**Protein levels in human THP-1-derived macrophages: unpolarized, M1 and four M2 subtypes (rows 1–362 of 1812)**

Macrophages derived from the human THP-1 monocytic leukaemia line were left unpolarized (M0) or pushed toward different activation states. M1 cells received IFN-γ with LPS, M2a IL-4, M2b LPS with immune complexes that engage Fc-gamma receptors, M2c IL-10, and M2d LPS with NECA, a stable adenosine receptor agonist. Whole-cell proteomes were compared to see which proteins distinguish each state.

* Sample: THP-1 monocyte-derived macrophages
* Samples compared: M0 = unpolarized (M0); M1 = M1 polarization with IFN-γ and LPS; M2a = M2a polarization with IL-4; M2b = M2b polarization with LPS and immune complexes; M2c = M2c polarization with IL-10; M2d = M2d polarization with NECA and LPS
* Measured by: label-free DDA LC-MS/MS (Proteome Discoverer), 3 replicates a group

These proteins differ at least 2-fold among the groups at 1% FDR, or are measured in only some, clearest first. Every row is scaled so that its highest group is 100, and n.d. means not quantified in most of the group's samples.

| gene | accession | M0 | M1 | M2a | M2b | M2c | M2d |
| --- | --- | --- | --- | --- | --- | --- | --- |
| CCL20 | P78556 | <1 | 9 | <1 | 62 | 2 | 100 |
| IL1B | P01584 | 1 | 9 | <1 | 99 | <1 | 100 |
| IDO1 | P14902 | <1 | 100 | <1 | <1 | <1 | <1 |
| SOD2 | P04179 | 3 | 100 | 2 | 64 | 4 | 76 |
| CD14 | P08571 | <1 | <1 | <1 | 100 | 4 | 64 |
| TFPI2 | P48307 | <1 | 32 | 3 | 100 | 3 | 97 |
| FABP4 | P15090 | 7 | 6 | 100 | 5 | 37 | 4 |
| NCF1 | P14598 | 6 | 100 | <1 | 97 | 2 | 100 |
| MX1 | P20591 | 2 | 100 | 1 | <1 | 1 | 1 |
| YLPM1 | P49750 | 6 | 2 | 100 | 91 | 100 | 80 |
| ISG20 | Q96AZ6 | 1 | 100 | <1 | <1 | 2 | 2 |
| EGR2 | P11161 | 2 | 72 | 100 | 77 | 79 | 91 |
| CCDC59 | Q9P031 | 1 | <1 | 1 | <1 | 6 | 100 |
| CD38 | P28907 | 96 | 100 | 2 | 16 | <1 | 10 |
| WARS1 | P23381 | 5 | 100 | 7 | 5 | 5 | 5 |
| ALDH1A2 | O94788 | 4 | 3 | 100 | 2 | 5 | 2 |
| ACOD1 | A6NK06 | <1 | 100 | 2 | 3 | <1 | 4 |
| CCL5 | P13501 | n.d. | 100 | 10 | 1 | n.d. | 1 |
| NAA16 | Q6N069 | 2 | 78 | 70 | 90 | 100 | 78 |
| AMPD3 | Q01432 | 5 | 54 | 14 | 90 | 22 | 100 |
| EHD1 | Q9H4M9 | 8 | 49 | 10 | 100 | 16 | 87 |
| GPC4 | O75487 | 30 | 2 | 62 | 3 | 100 | 4 |
| TGM2 | P21980 | 2 | 14 | 100 | 20 | 8 | 13 |
| WDFY4 | Q6ZS81 | 9 | 12 | 96 | 59 | 100 | 52 |
| GBP1 | P32455 | <1 | 100 | <1 | <1 | <1 | <1 |
| SRC | P12931 | 6 | 79 | 6 | 93 | 9 | 100 |
| KYNU | Q16719 | 8 | 92 | 17 | 80 | 18 | 100 |
| VIM | P08670 | 10 | 79 | 100 | 75 | 78 | 80 |
| HLA-DRA | P01903 | 2 | 100 | n.d. | <1 | n.d. | <1 |
| EBI3 | Q14213 | n.d. | 100 | 3 | 68 | 5 | 65 |
| ANKRD22 | Q5VYY1 | 9 | 100 | 1 | 1 | 3 | 4 |
| DDA1 | Q9BW61 | 4 | 91 | 89 | 90 | 75 | 100 |
| IFIT3 | O14879 | 6 | 100 | 5 | 3 | 3 | 3 |
| MARCKS | P29966 | 16 | 100 | 7 | 84 | 14 | 69 |
| ITGB7 | P26010 | 29 | 16 | 100 | 4 | 92 | 6 |
| GBP2 | P32456 | 7 | 100 | 4 | 4 | 5 | 5 |
| CALHM6 | Q5R3K3 | 1 | 100 | <1 | 2 | n.d. | 1 |
| MX2 | P20592 | 6 | 100 | 12 | 6 | 8 | 5 |
| GDF15 | Q99988 | 100 | 28 | 50 | 32 | 40 | 6 |
| MPST | P25325 | 100 | 73 | 7 | 6 | 8 | 7 |
| CTSG | P08311 | 9 | 69 | 36 | 26 | 53 | 100 |
| MCM6 | Q14566 | 100 | 9 | 23 | 2 | 22 | 4 |
| ICAM1 | P05362 | 7 | 100 | 25 | 37 | 13 | 29 |
| GIMAP8 | Q8ND71 | 5 | 35 | 9 | 100 | 5 | 78 |
| CMPK2 | Q5EBM0 | 11 | 100 | 3 | 4 | 3 | 2 |
| LACC1 | Q8IV20 | 4 | 32 | 17 | 100 | 20 | 59 |
| ADAM9 | Q13443 | 6 | 79 | 100 | 75 | 75 | 92 |
| GBP5 | Q96PP8 | <1 | 100 | 1 | <1 | <1 | 1 |
| ITGAM | P11215 | 6 | 5 | 100 | 10 | 40 | 8 |
| CXCL8 | P10145 | n.d. | 51 | 2 | 100 | n.d. | 77 |
| CTSD | P07339 | 30 | 13 | 21 | 100 | 29 | 40 |
| FCAR | P24071 | 1 | 3 | 2 | 100 | 2 | 63 |
| SIL1 | Q9H173 | 43 | 4 | 100 | 14 | 90 | 8 |
| PLAU | P00749 | 3 | 4 | 8 | 36 | 9 | 100 |
| PPFIBP1 | Q86W92 | 18 | 4 | 100 | 20 | 52 | 26 |
| IFIT2 | P09913 | 2 | 100 | 4 | 3 | 2 | 2 |
| UPP1 | Q16831 | 8 | 84 | 69 | 80 | 55 | 100 |
| CKB | P12277 | 14 | 100 | 55 | 42 | 12 | 28 |
| HLA-DRB1 | P01911 | <1 | 100 | 2 | n.d. | 2 | 1 |
| VAT1L | Q9HCJ6 | 3 | 76 | 100 | 30 | 79 | 56 |
| NDRG1 | Q92597 | 27 | 19 | 12 | 48 | 9 | 100 |
| STAT1 | P42224 | 28 | 100 | 37 | 18 | 8 | 11 |
| SGPL1 | O95470 | 9 | 79 | 81 | 92 | 72 | 100 |
| NAMPT | P43490 | 14 | 88 | 22 | 86 | 26 | 100 |
| ATP2B1 | P20020 | 9 | 20 | 12 | 100 | 17 | 92 |
| CD274 | Q9NZQ7 | 4 | 100 | 2 | 6 | 1 | 6 |
| CD209 | Q9NNX6 | 42 | 18 | 100 | 2 | 9 | 6 |
| ISG15 | P05161 | 16 | 100 | 8 | 11 | 10 | 9 |
| TYMP | P19971 | 13 | 100 | 37 | 53 | 34 | 70 |
| LPXN | O60711 | 8 | 44 | 19 | 100 | 19 | 59 |
| NQO1 | P15559 | 10 | 19 | 21 | 83 | 34 | 100 |
| PTGS2 | P35354 | 6 | 4 | 8 | 100 | 9 | 96 |
| NPC2 | P61916 | 46 | 10 | 100 | 47 | 70 | 25 |
| IFITM1 | P13164 | 8 | 100 | 8 | 13 | 34 | 23 |
| SLC27A3 | Q5K4L6 | 19 | 38 | 100 | 14 | 26 | 3 |
| MYO1C | O00159 | 6 | 77 | 64 | 81 | 59 | 100 |
| HCK | P08631 | 3 | 12 | 4 | 100 | 2 | 24 |
| IL1RN | P18510 | 12 | 91 | 88 | 55 | 11 | 100 |
| ELF1 | P32519 | 16 | n.d. | 100 | 2 | 95 | 81 |
| OAS3 | Q9Y6K5 | 9 | 100 | 7 | 7 | 8 | 5 |
| FBXO6 | Q9NRD1 | 8 | 100 | 5 | 1 | 1 | 8 |
| TAP1 | Q03518 | 8 | 100 | 9 | 8 | 8 | 6 |
| TNFAIP8 | O95379 | 3 | 100 | 18 | 57 | 19 | 58 |
| TIMP1 | P01033 | 10 | 11 | 100 | 55 | 54 | 79 |
| XIRP1 | Q702N8 | 4 | 100 | 4 | 5 | 3 | 4 |
| NES | P48681 | 6 | 10 | 100 | 7 | 38 | 8 |
| IL1A | P01583 | n.d. | 3 | 15 | 100 | 8 | 91 |
| LPL | P06858 | 7 | 3 | 100 | 13 | 83 | 13 |
| CHCHD2 | Q9Y6H1 | 19 | 5 | 18 | 80 | 100 | 71 |
| EZH2 | Q15910 | 3 | 100 | 85 | 1 | <1 | 1 |
| DESI1 | Q6ICB0 | 11 | 99 | 100 | 82 | 81 | 4 |
| XIAP | P98170 | 10 | 80 | 49 | 37 | 64 | 100 |
| TRAF6 | Q9Y4K3 | 3 | 53 | 18 | 28 | 31 | 100 |
| ANPEP | P15144 | 17 | 33 | 94 | 92 | 51 | 100 |
| NFKB2 | Q00653 | 13 | 96 | 26 | 100 | 31 | 98 |
| CPM | P14384 | 72 | 53 | 26 | 46 | 10 | 100 |
| MGST2 | Q99735 | 95 | 23 | n.d. | 41 | 3 | 100 |
| CRABP2 | P29373 | <1 | 2 | 100 | n.d. | 3 | 1 |
| MMP9 | P14780 | 11 | 10 | 12 | 100 | 30 | 36 |
| PLIN2 | Q99541 | 11 | 29 | 24 | 100 | 48 | 42 |
| SERPINB2 | P05120 | 3 | <1 | 7 | 100 | 4 | 35 |
| ANXA2 | P07355 | 20 | 70 | 100 | 80 | 80 | 92 |
| OPTN | Q96CV9 | 6 | 100 | 12 | 14 | 6 | 29 |
| MAP4K4 | O95819 | 9 | 100 | 14 | 24 | 29 | 28 |
| RFTN1 | Q14699 | 9 | 100 | 49 | 66 | 24 | 95 |
| IFI16 | Q16666 | 17 | 100 | 8 | 9 | 18 | 27 |
| SERPINE2 | P07093 | 3 | n.d. | 8 | 57 | 8 | 100 |
| SNX9 | Q9Y5X1 | 11 | 38 | 20 | 76 | 27 | 100 |
| FBP1 | P09467 | 100 | 18 | 27 | 14 | 13 | 11 |
| PCM1 | Q15154 | 76 | 11 | 100 | 7 | 51 | 10 |
| MCM7 | P33993 | 100 | 9 | 11 | 3 | 22 | 5 |
| IVNS1ABP | Q9Y6Y0 | 3 | 11 | 46 | 36 | 45 | 100 |
| UBR7 | Q8N806 | 100 | 27 | 15 | 4 | 49 | 25 |
| GCH1 | P30793 | 2 | 100 | n.d. | 13 | n.d. | 27 |
| ASNS | P08243 | 100 | 66 | 13 | 2 | 13 | 5 |
| AFG3L2 | Q9Y4W6 | 21 | 28 | 15 | 100 | 16 | 85 |
| FMNL1 | O95466 | 17 | 66 | 39 | 80 | 51 | 100 |
| SP110 | Q9HB58 | 2 | 100 | n.d. | 12 | 2 | n.d. |
| ITGAV | P06756 | 16 | 11 | 78 | 81 | 100 | 81 |
| DCAF1 | Q9Y4B6 | 9 | 68 | 79 | 71 | 42 | 100 |
| STMN1 | P16949 | 100 | 33 | 29 | 17 | 33 | 16 |
| CD40 | P25942 | 9 | 100 | 4 | 19 | 5 | 18 |
| ITGAL | P20701 | 100 | 38 | 53 | 37 | 70 | 12 |
| MYO1B | O43795 | 12 | 50 | 100 | 56 | 40 | 40 |
| PLAUR | Q03405 | 28 | 78 | 31 | 88 | 19 | 100 |
| CD44 | P16070 | 17 | 87 | 30 | 80 | 27 | 100 |
| TAP2 | Q03519 | 14 | 100 | 16 | 16 | 15 | 15 |
| RSAD2 | Q8WXG1 | 3 | 100 | 1 | 5 | 4 | 3 |
| TIMP3 | P35625 | 7 | 33 | 100 | 48 | 64 | 64 |
| PRTN3 | P24158 | 100 | 27 | n.d. | n.d. | 4 | 2 |
| SLC2A5 | P22732 | 100 | 35 | 14 | 19 | 3 | 7 |
| RNF114 | Q9Y508 | 23 | 100 | 16 | 6 | 12 | 7 |
| UBE2L6 | O14933 | 5 | 100 | 18 | 6 | 14 | 7 |
| OGFRL1 | Q5TC84 | 15 | 84 | 26 | 67 | 3 | 100 |
| PLEK | P08567 | 21 | 100 | 50 | 41 | 21 | 43 |
| GK | P32189 | 11 | 100 | 22 | 45 | 28 | 42 |
| TTC13 | Q8NBP0 | 7 | 91 | 98 | 91 | 100 | 80 |
| C3 | P01024 | 78 | 14 | 12 | 100 | 1 | 24 |
| ARID3A | Q99856 | 89 | 100 | 38 | 18 | 3 | 27 |
| APOL2 | Q9BQE5 | 3 | 100 | 24 | 4 | 5 | 12 |
| IFIT1 | P09914 | 8 | 100 | 8 | 8 | 7 | 7 |
| PLEKHA2 | Q9HB19 | 50 | 30 | 82 | 6 | 100 | 10 |
| SERPINB7 | O75635 | 100 | 13 | 39 | 37 | 14 | 41 |
| EHBP1L1 | Q8N3D4 | 30 | 34 | 100 | 49 | 19 | 75 |
| APBB1IP | Q7Z5R6 | 45 | 17 | 100 | 18 | 56 | 15 |
| TDO2 | P48775 | 9 | 11 | 16 | 100 | 47 | 81 |
| MPHOSPH8 | Q99549 | 27 | 6 | 3 | n.d. | 48 | 100 |
| AK4 | P27144 | 8 | 100 | 11 | 36 | 12 | 50 |
| ROCK2 | O75116 | 14 | 100 | 82 | 66 | 88 | 94 |
| HMGN3 | Q15651 | 6 | 100 | 43 | 35 | 36 | 55 |
| EPB41L3 | Q9Y2J2 | 6 | 6 | 5 | 100 | 5 | 79 |
| RFX5 | P48382 | 100 | 90 | 4 | 9 | 6 | 9 |
| SGTB | Q96EQ0 | 7 | 100 | 38 | 55 | 32 | 59 |
| SDF4 | Q9BRK5 | 64 | 9 | 100 | 38 | 87 | 29 |
| RASA1 | P20936 | 47 | 18 | 100 | 15 | 96 | 27 |
| SQLE | Q14534 | 11 | 43 | 18 | 100 | 32 | 83 |
| S100A9 | P06702 | 23 | 32 | 17 | 66 | 20 | 100 |
| INTS4 | Q96HW7 | 46 | 6 | 100 | 6 | 54 | 9 |
| CD70 | P32970 | 49 | 100 | 4 | 8 | 12 | 28 |
| SLFN5 | Q08AF3 | 8 | 100 | 5 | 47 | 4 | 49 |
| S100A10 | P60903 | 5 | 79 | 62 | 56 | 85 | 100 |
| MCM5 | P33992 | 100 | 26 | 25 | 12 | 34 | 11 |
| CUL4B | Q13620 | 100 | 82 | 15 | 10 | 8 | 10 |
| NMD3 | Q96D46 | 31 | 6 | 100 | 27 | 40 | 90 |
| KCTD12 | Q96CX2 | 29 | 83 | 17 | 76 | 26 | 100 |
| FTH1 | P02794 | 19 | 100 | 51 | 68 | 49 | 67 |
| TTYH3 | Q9C0H2 | 51 | 8 | 63 | 71 | 90 | 100 |
| ME1 | P48163 | 17 | 75 | 50 | 100 | 61 | 97 |
| SPATS2L | Q9NUQ6 | 7 | 65 | 100 | 33 | 85 | 30 |
| GEMIN2 | O14893 | 12 | 7 | 100 | 79 | 67 | 93 |
| ZNF598 | Q86UK7 | 4 | 2 | 100 | 3 | 7 | 18 |
| ACSL1 | P33121 | 23 | 100 | 29 | 82 | 29 | 59 |
| TNFAIP2 | Q03169 | 20 | 100 | 17 | 36 | 20 | 45 |
| CTSB | P07858 | 17 | 18 | 57 | 79 | 100 | 67 |
| CD82 | P27701 | 31 | 72 | 12 | 100 | 19 | 92 |
| BYSL | Q13895 | 100 | 7 | 43 | 31 | 40 | 32 |
| PSAP | P07602 | 58 | 23 | 45 | 100 | 44 | 66 |
| ABCB1 | P08183 | 29 | 32 | 100 | 14 | 37 | 10 |
| S100A8 | P05109 | 18 | 30 | 14 | 68 | 19 | 100 |
| NCF2 | P19878 | 44 | 100 | 42 | 40 | 17 | 39 |
| LCP2 | Q13094 | 29 | 100 | 15 | 26 | 37 | 37 |
| ITGA1 | P56199 | 11 | 20 | 20 | 100 | 19 | 76 |
| NDUFA2 | O43678 | 100 | 15 | 42 | 7 | 13 | 13 |
| PLD3 | Q8IV08 | 100 | 17 | 72 | 66 | 66 | 30 |
| HK2 | P52789 | 21 | 100 | 35 | 63 | 23 | 63 |
| PCNA | P12004 | 100 | 18 | 22 | 12 | 37 | 12 |
| CASP1 | P29466 | 26 | 100 | 11 | 28 | 19 | 30 |
| TRAFD1 | O14545 | 26 | 100 | 20 | 7 | 9 | 5 |
| NPTN | Q9Y639 | 21 | 33 | 20 | 100 | 33 | 87 |
| SLC1A4 | P43007 | 100 | 16 | 29 | n.d. | 18 | 4 |
| CHST11 | Q9NPF2 | 10 | 80 | 67 | 83 | 67 | 100 |
| CYP1B1 | Q16678 | 21 | 6 | 20 | 100 | 7 | 19 |
| MMP8 | P22894 | 4 | 5 | 5 | 33 | 9 | 100 |
| PLSCR1 | O15162 | 10 | 100 | 13 | 14 | 11 | 15 |
| SLC7A11 | Q9UPY5 | n.d. | 9 | 4 | 100 | n.d. | 62 |
| ANXA5 | P08758 | 26 | 81 | 53 | 93 | 57 | 100 |
| PAXBP1 | Q9Y5B6 | 8 | 100 | 58 | 69 | 64 | 73 |
| MRPL15 | Q9P015 | 82 | 95 | 4 | 98 | 100 | 84 |
| TLR2 | O60603 | 16 | 32 | 12 | 100 | 43 | 70 |
| ECD | O95905 | 75 | 8 | 9 | 100 | 4 | 13 |
| CLIC6 | Q96NY7 | 8 | 94 | 65 | 76 | 66 | 100 |
| RPP30 | P78346 | 3 | 13 | 100 | 8 | 34 | 5 |
| BAIAP2 | Q9UQB8 | 89 | 22 | 100 | 18 | 78 | 12 |
| VLDLR | P98155 | 47 | 100 | 75 | n.d. | 5 | n.d. |
| EVL | Q9UI08 | 34 | 32 | 100 | 23 | 88 | 20 |
| PAPSS2 | O95340 | 11 | 50 | 56 | 100 | 40 | 79 |
| CD59 | P13987 | 10 | 63 | 37 | 100 | 63 | 89 |
| CEBPB | P17676 | 13 | 53 | 7 | 100 | 8 | 75 |
| CDK1 | P06493 | 100 | 8 | 24 | 11 | 24 | 8 |
| TDP1 | Q9NUW8 | 10 | 92 | 100 | 79 | 73 | 92 |
| GBP4 | Q96PP9 | 10 | 100 | 4 | 9 | 7 | 7 |
| PML | P29590 | 19 | 100 | 16 | 18 | 21 | 21 |
| APOE | P02649 | 67 | 22 | 100 | 5 | 21 | 6 |
| MCM3 | P25205 | 100 | 16 | 31 | 19 | 39 | 25 |
| HLA-A | P04439 | 37 | 100 | 36 | 23 | 22 | 20 |
| PLEC | Q15149 | 26 | 53 | 54 | 91 | 58 | 100 |
| NPL | Q9BXD5 | 5 | n.d. | 18 | 24 | 33 | 100 |
| SLC30A1 | Q9Y6M5 | 100 | 50 | 33 | 10 | 7 | 18 |
| TMT1A | Q9H8H3 | 25 | 15 | 38 | 12 | 100 | 63 |
| LAP3 | P28838 | 34 | 100 | 41 | 28 | 39 | 29 |
| ST14 | Q9Y5Y6 | 95 | 11 | 100 | 14 | 73 | 8 |
| CHAMP1 | Q96JM3 | 100 | 39 | 30 | 34 | 9 | 21 |
| RDH14 | Q9HBH5 | 75 | 19 | 10 | 97 | 100 | 100 |
| HELZ2 | Q9BYK8 | 13 | 100 | 32 | 28 | 27 | 27 |
| DDX56 | Q9NY93 | 100 | 7 | 47 | 54 | 40 | 34 |
| NOMO2 | Q5JPE7 | 23 | 24 | 33 | 100 | 30 | 25 |
| TNFAIP3 | P21580 | 4 | 100 | 11 | 8 | 9 | 12 |
| PEA15 | Q15121 | 25 | 94 | 72 | 100 | 65 | 77 |
| S100A11 | P31949 | 27 | 100 | 64 | 72 | 58 | 74 |
| MTSS1 | O43312 | 10 | 25 | 13 | 61 | 44 | 100 |
| APOL3 | O95236 | n.d. | 100 | 28 | 13 | 2 | 13 |
| PALM2AKAP2 | Q9Y2D5 | 7 | 100 | 51 | 57 | 48 | 87 |
| LYN | P07948 | 37 | 97 | 26 | 91 | 37 | 100 |
| STAT2 | P52630 | 25 | 100 | 4 | n.d. | 2 | 3 |
| ERAP1 | Q9NZ08 | 25 | 75 | 80 | 69 | 100 | 23 |
| RFC3 | P40938 | 100 | 21 | 28 | 15 | 27 | 7 |
| DBN1 | Q16643 | 32 | 17 | 100 | 16 | 47 | 18 |
| SEMG1 | P04279 | 29 | 19 | 100 | 10 | 8 | 5 |
| ATF3 | P18847 | 48 | 100 | 39 | 22 | 81 | 6 |
| MGAT1 | P26572 | 100 | 32 | 90 | 25 | 53 | 15 |
| P3H2 | Q8IVL5 | 3 | 11 | 4 | 100 | 9 | 87 |
| REL | Q04864 | 25 | 93 | 16 | 76 | 17 | 100 |
| MYADM | Q96S97 | 100 | 54 | 15 | 43 | 7 | 42 |
| MAN2B1 | O00754 | 64 | 23 | 61 | 100 | 67 | 82 |
| QSOX2 | Q6ZRP7 | 76 | 6 | 81 | 34 | 100 | 58 |
| ADI1 | Q9BV57 | 45 | 8 | 95 | 77 | 100 | 67 |
| C5AR1 | P21730 | 7 | 16 | 14 | 80 | 33 | 100 |
| LAPTM5 | Q13571 | 100 | 11 | 23 | 49 | 49 | 40 |
| ALDH1L2 | Q3SY69 | 25 | 100 | 54 | 69 | 69 | 90 |
| C4A | P0C0L4 | 17 | 34 | 26 | 100 | 5 | 46 |
| MYO1G | B0I1T2 | 26 | 100 | 39 | 66 | 42 | 77 |
| MYO6 | Q9UM54 | 52 | 26 | 90 | 37 | 100 | 45 |
| CALCOCO1 | Q9P1Z2 | 14 | 93 | 85 | 80 | 54 | 100 |
| SMC4 | Q9NTJ3 | 100 | 17 | 18 | 11 | 16 | 17 |
| MCM4 | P33991 | 100 | 9 | 18 | 9 | 24 | 9 |
| CYBB | P04839 | 23 | 100 | 5 | 29 | 43 | 47 |
| SQOR | Q9Y6N5 | 30 | 72 | 46 | 100 | 45 | 94 |
| ACSL4 | O60488 | 20 | 59 | 37 | 100 | 48 | 97 |
| RND3 | P61587 | 17 | 100 | 12 | 29 | 4 | 34 |
| BLVRA | P53004 | 54 | 100 | 42 | 26 | 28 | 29 |
| CSTB | P04080 | 26 | 90 | 61 | 99 | 70 | 100 |
| NAIP | Q13075 | 17 | 94 | 87 | 76 | 100 | 90 |
| RIGI | O95786 | 9 | 100 | 3 | 4 | 5 | 3 |
| SLAMF7 | Q9NQ25 | 12 | 100 | n.d. | 12 | n.d. | 7 |
| LIPA | P38571 | 87 | 12 | 100 | 14 | 47 | 11 |
| SERPINB9 | P50453 | 7 | 100 | 16 | 27 | 12 | 46 |
| CD36 | P16671 | 39 | 27 | 100 | 5 | 60 | 3 |
| GNG12 | Q9UBI6 | 18 | 6 | 4 | 100 | 30 | 76 |
| THBD | P07204 | 12 | n.d. | 7 | 100 | 6 | 12 |
| CTTN | Q14247 | 17 | 56 | 100 | 54 | 73 | 58 |
| PARP1 | P09874 | 99 | 51 | 100 | 33 | 88 | 36 |
| RFC4 | P35249 | 100 | 38 | 70 | 18 | 54 | 5 |
| SAFB2 | Q14151 | 25 | 89 | 100 | 75 | 87 | 81 |
| NIBAN2 | Q96TA1 | 22 | 62 | 87 | 82 | 81 | 100 |
| ZDHHC17 | Q8IUH5 | 2 | n.d. | n.d. | n.d. | n.d. | 100 |
| SLC39A14 | Q15043 | 32 | 22 | 17 | 100 | 19 | 97 |
| MCM2 | P49736 | 100 | 10 | 12 | 4 | 48 | 4 |
| DPYSL2 | Q16555 | 29 | 33 | 82 | 39 | 100 | 37 |
| PHGDH | O43175 | 31 | 100 | 56 | 60 | 60 | 63 |
| IFIH1 | Q9BYX4 | 11 | 100 | 8 | 9 | 9 | 16 |
| SPOCD1 | Q6ZMY3 | n.d. | 5 | 10 | n.d. | n.d. | 100 |
| TNFAIP8L3 | Q5GJ75 | 100 | 10 | 79 | 15 | 73 | 12 |
| SLC15A3 | Q8IY34 | n.d. | 100 | 9 | 23 | 20 | 18 |
| KIAA0930 | Q6ICG6 | 17 | 97 | 87 | 90 | 60 | 100 |
| MNDA | P41218 | 100 | 64 | 24 | 31 | 28 | 34 |
| SDC2 | P34741 | 32 | 17 | 78 | 63 | 100 | 53 |
| METAP2 | P50579 | 100 | 53 | 11 | 16 | 7 | 22 |
| PTPRE | P23469 | 19 | 98 | 68 | 85 | 42 | 100 |
| TRAF3 | Q13114 | 100 | 34 | 20 | 20 | 26 | 25 |
| SEC11A | P67812 | 26 | 51 | 83 | 100 | 68 | 84 |
| DTX3L | Q8TDB6 | 9 | 100 | 21 | 10 | 8 | 11 |
| DAB2 | P98082 | 16 | 36 | 69 | 23 | 100 | 45 |
| TMEM87B | Q96K49 | 32 | 10 | 62 | 35 | 100 | 32 |
| MYL9 | P24844 | 24 | 14 | 100 | 34 | 62 | 16 |
| ITGB1 | P05556 | 40 | 31 | 70 | 100 | 81 | 92 |
| H1-5 | P16401 | 60 | 100 | 98 | 85 | 27 | 36 |
| TMSB4X | P62328 | 25 | 89 | 80 | 62 | 100 | 79 |
| SATB1 | Q01826 | 100 | 7 | 9 | 8 | 17 | 11 |
| MFN2 | O95140 | 51 | 6 | 19 | 100 | 43 | 28 |
| ACSL5 | Q9ULC5 | 18 | 42 | 20 | 100 | 27 | 64 |
| TRAF1 | Q13077 | 13 | 100 | 27 | 58 | 21 | 48 |
| LGALS9 | O00182 | 74 | 98 | 90 | 43 | 100 | 30 |
| AGAP3 | Q96P47 | 100 | 21 | 17 | 19 | 6 | 55 |
| GIPC1 | O14908 | 31 | 5 | 76 | 47 | 100 | 98 |
| ITGB2 | P05107 | 57 | 34 | 95 | 65 | 100 | 63 |
| CUSTOS | Q96C57 | 96 | 100 | 15 | 18 | 7 | 7 |
| TNS3 | Q68CZ2 | 31 | 100 | 64 | 87 | 57 | 66 |
| INA | Q16352 | 11 | 34 | 29 | 59 | 100 | 25 |
| STX11 | O75558 | 3 | 100 | 3 | 15 | 11 | 23 |
| S100P | P25815 | 18 | 100 | 53 | 56 | 58 | 66 |
| PTPRK | Q15262 | 13 | 47 | 7 | 100 | 22 | 77 |
| LSP1 | P33241 | 5 | 64 | 100 | n.d. | 14 | 9 |
| MVP | Q14764 | 30 | 100 | 55 | 52 | 59 | 36 |
| TERF2 | Q15554 | 100 | 6 | 59 | 47 | 55 | 55 |
| RPL37A | P61513 | 97 | 100 | 57 | 86 | 30 | 84 |
| NT5C3A | Q9H0P0 | 8 | 100 | 19 | 5 | 10 | 5 |
| SLC2A1 | P11166 | 43 | 92 | 26 | 93 | 52 | 100 |
| GRN | P28799 | 100 | 25 | 35 | 53 | 50 | 48 |
| GPKOW | Q92917 | 100 | 31 | 23 | 33 | 13 | 31 |
| ARL6IP5 | O75915 | 27 | 100 | 85 | 98 | 77 | 85 |
| CXCL1 | P09341 | 6 | 28 | 11 | 100 | 14 | 57 |
| TRIM22 | Q8IYM9 | 20 | 100 | 6 | 33 | 52 | 61 |
| FABP5 | Q01469 | 37 | 44 | 100 | 36 | 100 | 35 |
| CHI3L1 | P36222 | 100 | 52 | 60 | 41 | 55 | 31 |
| LACTB | P83111 | 24 | 100 | 50 | 89 | 55 | 81 |
| SHFL | Q9NUL5 | 8 | 75 | 37 | 41 | 29 | 100 |
| TIFA | Q96CG3 | n.d. | 100 | 6 | n.d. | n.d. | 10 |
| HMOX1 | P09601 | 100 | 20 | 47 | 98 | 28 | 29 |
| AZU1 | P20160 | 100 | 31 | 33 | 22 | 66 | 56 |
| GM2A | P17900 | 43 | 13 | 97 | 100 | 70 | 76 |
| SLC5A3 | P53794 | 22 | 6 | 100 | 41 | 18 | 10 |
| CPD | O75976 | 100 | 80 | 31 | 61 | 13 | 9 |
| GPA33 | Q99795 | 6 | 100 | 32 | 33 | 54 | 43 |
| SH3PXD2B | A1X283 | 35 | 11 | 10 | 84 | 19 | 100 |
| FUT4 | P22083 | 19 | 75 | 78 | 9 | n.d. | 100 |
| NUB1 | Q9Y5A7 | 35 | 100 | 8 | 17 | 11 | 6 |
| IFI44L | Q53G44 | 23 | 100 | 9 | 6 | 7 | 6 |
| TBK1 | Q9UHD2 | 18 | 76 | 85 | 81 | 69 | 100 |
| ZDHHC13 | Q8IUH4 | 100 | 10 | n.d. | 10 | 8 | 19 |
| GSN | P06396 | 34 | 72 | 100 | 64 | 99 | 62 |
| ITGB3 | P05106 | n.d. | 16 | 26 | 68 | 27 | 100 |
| AAMP | Q13685 | 21 | 79 | 88 | 100 | 63 | 86 |
| RNF213 | Q63HN8 | 22 | 100 | 18 | 22 | 26 | 22 |
| CORO1C | Q9ULV4 | 30 | 99 | 79 | 91 | 76 | 100 |
| FCGR1A | P12314 | 100 | 73 | 16 | 25 | 53 | 35 |
| PLGRKT | Q9HBL7 | 19 | 100 | 57 | 81 | 52 | 89 |
| MSR1 | P21757 | 16 | 5 | 36 | 9 | 100 | n.d. |
| DUT | P33316 | 100 | 21 | 27 | 20 | 44 | 29 |
| ARGLU1 | Q9NWB6 | 34 | 100 | 13 | 15 | 16 | 12 |
| CAB39 | Q9Y376 | 41 | 33 | 49 | 37 | 100 | 42 |
| MKI67 | P46013 | 100 | 8 | 27 | 12 | 48 | n.d. |
| SELENON | Q9NZV5 | 27 | 12 | 100 | 24 | 57 | n.d. |
| ITGB5 | P18084 | 16 | 14 | 43 | 11 | 100 | 25 |
| MARCKSL1 | P49006 | 18 | 50 | 19 | 100 | 22 | 56 |
| SIN3A | Q96ST3 | 65 | 61 | 45 | 100 | 35 | 7 |
| RAB31 | Q13636 | 22 | 61 | 43 | 82 | 63 | 100 |
| NAF1 | Q96HR8 | 5 | 58 | 100 | 44 | 25 | 43 |
| PTMS | P20962 | 9 | 41 | 100 | 64 | 88 | 67 |
| CD55 | P08174 | 25 | 13 | 42 | 100 | 53 | 81 |
| ACP3 | P15309 | 100 | n.d. | 33 | 14 | 6 | 11 |
| QRSL1 | Q9H0R6 | 63 | 7 | 82 | 65 | 100 | 68 |
| RDX | P35241 | 25 | 60 | 26 | 100 | 35 | 63 |

Interferon-driven proteins, including IDO1, GBP1, MX1, ISG20, WARS1 and HLA-DRA, peak in the M1 cells. The IL-4-induced proteins FABP4, ALDH1A2 and TGM2 peak in M2a. The two LPS-containing M2 states, M2b and M2d, share high IL1B, CCL20, TFPI2 and CD14. The three replicates per state are repeated LC-MS/MS runs of a single sample, so they reflect technical rather than biological variation. THP-1 is a leukaemia line, so these states model but do not fully reproduce primary human macrophages.